Whole-cell proteome of young and replicatively aged Saccharomyces cerevisiae grown with normal or restricted glucose

Budding yeast age replicatively: each mother cell produces a limited number of daughters before it stops dividing. Here, mother cells were surface-labelled with biotin, grown in synthetic medium with either 2% dextrose (normal) or 0.05% dextrose (caloric restriction), and then recovered by repeated magnetic sorting to give old mothers, while young cells came from the unbound fraction. Caloric restriction is the most conserved lifespan-extending intervention. In yeast, low glucose relieves glucose repression and shifts metabolism toward respiration.

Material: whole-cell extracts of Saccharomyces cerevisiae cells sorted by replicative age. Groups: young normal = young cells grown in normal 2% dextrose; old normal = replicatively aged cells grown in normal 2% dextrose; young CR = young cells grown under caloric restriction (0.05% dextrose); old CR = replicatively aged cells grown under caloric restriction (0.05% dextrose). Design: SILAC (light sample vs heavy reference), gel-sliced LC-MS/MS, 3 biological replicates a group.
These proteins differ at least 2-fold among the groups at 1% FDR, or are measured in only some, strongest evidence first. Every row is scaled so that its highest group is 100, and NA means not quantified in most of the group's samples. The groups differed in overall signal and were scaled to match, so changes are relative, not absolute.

Alcohol dehydrogenase 2 (ADH2) [P00331] — young normal = <1, old normal = 2, young CR = 60, old CR = 100
Alpha-mannosidase (AMS1) [P22855] — young normal = 4, old normal = 100, young CR = 2, old CR = 43
High-affinity hexose transporter HXT7 (HXT7/HXT6) [P39004] — young normal = 11, old normal = 2, young CR = 100, old CR = 53
Protein SCD6 (SCD6) [P45978] — young normal = 65, old normal = <1, young CR = 100, old CR = 3
Cytochrome c oxidase subunit 5A, mitochondrial (COX5A) [P00424] — young normal = 22, old normal = 2, young CR = 98, old CR = 100
Transaldolase NQM1 (NQM1) [P53228] — young normal = 3, old normal = 55, young CR = 14, old CR = 100
Uncharacterized vacuolar membrane protein YNL115C (YNL115C) [P53925] — young normal = 5, old normal = 90, young CR = 17, old CR = 100
Uncharacterized mitochondrial membrane protein FMP10 (FMP10) [P40098] — young normal = 97, old normal = 2, young CR = 100, old CR = 80
Sulfate adenylyltransferase (MET3) [P08536] — young normal = 6, old normal = 100, young CR = 4, old CR = 57
Succinate dehydrogenase [ubiquinone] flavoprotein subunit, mitochondrial (SDH1) [Q00711] — young normal = 27, old normal = 6, young CR = 98, old CR = 100
Peroxiredoxin TSA2 (TSA2) [Q04120] — young normal = 3, old normal = 100, young CR = 13, old CR = 36
ATP synthase subunit d, mitochondrial (ATP7) [P30902] — young normal = 16, old normal = 5, young CR = 59, old CR = 100
Assembly factor CBP4 (CBP4) [P37267] — young normal = 23, old normal = 3, young CR = 100, old CR = 18
Cerevisin (PRB1) [P09232] — young normal = 7, old normal = 60, young CR = 15, old CR = 100
Potassium-activated aldehyde dehydrogenase, mitochondrial (ALD4) [P46367] — young normal = 6, old normal = 15, young CR = 52, old CR = 100
Uncharacterized protein YLR257W (YLR257W) [Q06146] — young normal = 48, old normal = 5, young CR = 100, old CR = 4
NADPH-dependent aldehyde reductase ARI1 (ARI1) [P53111] — young normal = 22, old normal = 100, young CR = 8, old CR = 11
Nucleoporin ASM4 (ASM4) [Q05166] — young normal = 46, old normal = NA, young CR = 100, old CR = 5
Cytochrome b-c1 complex subunit 10, mitochondrial (QCR10) [P37299] — young normal = 46, old normal = 5, young CR = 100, old CR = 54
Invertase 2 (SUC2) [P00724] — young normal = 6, old normal = 17, young CR = 45, old CR = 100
NAD-specific glutamate dehydrogenase (GDH2) [P33327] — young normal = 10, old normal = 100, young CR = 23, old CR = 86
Carbamoyl phosphate synthase arginine-specific large chain (CPA2) [P03965] — young normal = 12, old normal = 100, young CR = 14, old CR = 80
Succinate dehydrogenase [ubiquinone] iron-sulfur subunit, mitochondrial (SDH2) [P21801] — young normal = 35, old normal = 9, young CR = 100, old CR = 91
Putative nitroreductase HBN1 (HBN1) [Q96VH4] — young normal = 7, old normal = 70, young CR = 38, old CR = 100
Glycerol-3-phosphate dehydrogenase, mitochondrial (GUT2) [P32191] — young normal = 12, old normal = 18, young CR = 49, old CR = 100
Saccharopepsin (PEP4) [P07267] — young normal = 10, old normal = 100, young CR = 15, old CR = 60
Mitochondrial 2-oxodicarboxylate carrier 2 (ODC2) [Q99297] — young normal = 100, old normal = 8, young CR = 62, old CR = 24
Phosphatidylserine decarboxylase proenzyme 1, mitochondrial (PSD1) [P39006] — young normal = 100, old normal = NA, young CR = 80, old CR = 13
Catalase T (CTT1) [P06115] — young normal = 19, old normal = 9, young CR = 14, old CR = 100
Vacuolar membrane protease (PFF1) [P38244] — young normal = 18, old normal = 100, young CR = 10, old CR = 84
Heat shock protein 26 (HSP26) [P15992] — young normal = 34, old normal = 100, young CR = 10, old CR = 92
Glycogen debranching enzyme (GDB1) [Q06625] — young normal = 10, old normal = 49, young CR = 32, old CR = 100
Congo red hypersensitive protein 1 (CRH1) [P53301] — young normal = 13, old normal = 100, young CR = 14, old CR = 57
Aldehyde dehydrogenase [NAD(P)+] 2 (ALD3) [P54114] — young normal = 11, old normal = 43, young CR = 19, old CR = 100
ATP synthase subunit 4, mitochondrial (ATP4) [P05626] — young normal = 38, old normal = 13, young CR = 88, old CR = 100
External NADH-ubiquinone oxidoreductase 1, mitochondrial (NDE1) [P40215] — young normal = 34, old normal = 16, young CR = 100, old CR = 89
RNA-binding protein RMD9, mitochondrial (RMD9) [P53140] — young normal = 44, old normal = 12, young CR = 100, old CR = 51
Cytochrome b-c1 complex subunit Rieske, mitochondrial (RIP1) [P08067] — young normal = 30, old normal = 11, young CR = 100, old CR = 84
Sulfite reductase [NADPH] flavoprotein component (MET10) [P39692] — young normal = 26, old normal = 100, young CR = 11, old CR = 39
Cell membrane protein YLR413W (YLR413W) [Q06689] — young normal = 100, old normal = 49, young CR = 61, old CR = 12
DNA replication licensing factor MCM3 (MCM3) [P24279] — young normal = 100, old normal = 12, young CR = 81, old CR = 59
ADP,ATP carrier protein 2 (PET9) [P18239] — young normal = 56, old normal = 15, young CR = 100, old CR = 52
Vacuolar aminopeptidase 1 (APE1) [P14904] — young normal = 19, old normal = 100, young CR = 12, old CR = 62
Peptide methionine sulfoxide reductase (MXR1) [P40029] — young normal = 13, old normal = 100, young CR = 62, old CR = 74
Iron transport multicopper oxidase FET5 (FET5) [P43561] — young normal = 16, old normal = 100, young CR = 28, old CR = 58
Heat shock protein homolog SSE2 (SSE2) [P32590] — young normal = 46, old normal = 100, young CR = 14, old CR = 69
Heat shock protein SSA4 (SSA4) [P22202] — young normal = 28, old normal = 100, young CR = 19, old CR = 74
Probable circularly permuted 1,3-beta-glucanase YJL171C (TOH1) [P46992] — young normal = 20, old normal = 100, young CR = 14, old CR = 43
ATP synthase subunit gamma, mitochondrial (ATP3) [P38077] — young normal = 47, old normal = 18, young CR = 77, old CR = 100
Serine/threonine-protein kinase SCH9 (SCH9) [P11792] — young normal = 100, old normal = 15, young CR = 92, old CR = 16
ATP-dependent permease PDR15 (PDR15) [Q04182] — young normal = 30, old normal = 100, young CR = 15, old CR = 19
Lysophospholipase 1 (PLB1) [P39105] — young normal = 20, old normal = 100, young CR = 15, old CR = 36
Rotenone-insensitive NADH-ubiquinone oxidoreductase, mitochondrial (NDI1) [P32340] — young normal = 16, old normal = 19, young CR = 51, old CR = 100
Arginine biosynthesis bifunctional protein ArgJ, mitochondrial (ARG7) [Q04728] — young normal = 16, old normal = 100, young CR = 22, old CR = 57
Glucan 1,3-beta-glucosidase (BGL2) [P15703] — young normal = 19, old normal = 100, young CR = 29, old CR = 44
Flavohemoprotein (YHB1) [P39676] — young normal = 59, old normal = 20, young CR = 100, old CR = 16
Oxalate--CoA ligase (PCS60) [P38137] — young normal = 33, old normal = 100, young CR = 17, old CR = 60
Carboxypeptidase Y (PRC1) [P00729] — young normal = 33, old normal = 100, young CR = 17, old CR = 74
DNA replication licensing factor MCM6 (MCM6) [P53091] — young normal = 85, old normal = 21, young CR = 100, old CR = 17
Hexokinase-1 (HXK1) [P04806] — young normal = 18, old normal = 31, young CR = 79, old CR = 100
Eisosome protein 1 (EIS1) [Q05050] — young normal = 100, old normal = 20, young CR = 84, old CR = 32
Heat shock protein 104 (HSP104) [P31539] — young normal = 53, old normal = 100, young CR = 24, old CR = 57
ATP-dependent molecular chaperone HSP82 (HSP82) [P02829] — young normal = 52, old normal = 100, young CR = 27, old CR = 43
Heat shock protein 78, mitochondrial (HSP78) [P33416] — young normal = 48, old normal = 100, young CR = 26, old CR = 69
Multifunctional protein URA2 (URA2) [P07259] — young normal = 34, old normal = 100, young CR = 26, old CR = 54
ATP synthase subunit 5, mitochondrial (ATP5) [P09457] — young normal = 28, old normal = 32, young CR = 79, old CR = 100
Dipeptidyl aminopeptidase B (DAP2) [P18962] — young normal = 34, old normal = 100, young CR = 34, old CR = 99
Carbonic anhydrase (NCE103) [P53615] — young normal = NA, old normal = 49, young CR = 53, old CR = 100

Glucose-repressed proteins are highest under restriction, notably alcohol dehydrogenase ADH2, the high-affinity hexose transporters HXT7/HXT6 and invertase SUC2, together with respiratory-chain subunits such as COX5A, SDH1, SDH2 and RIP1. Old cells on normal glucose show raised vacuolar proteases (PEP4, PRB1) and stress proteins such as TSA2 and HSP26, in line with the proteolytic, stress-induced state described for aged yeast. Old cells were obtained by several rounds of sorting, so handling as well as age separates them from young cells.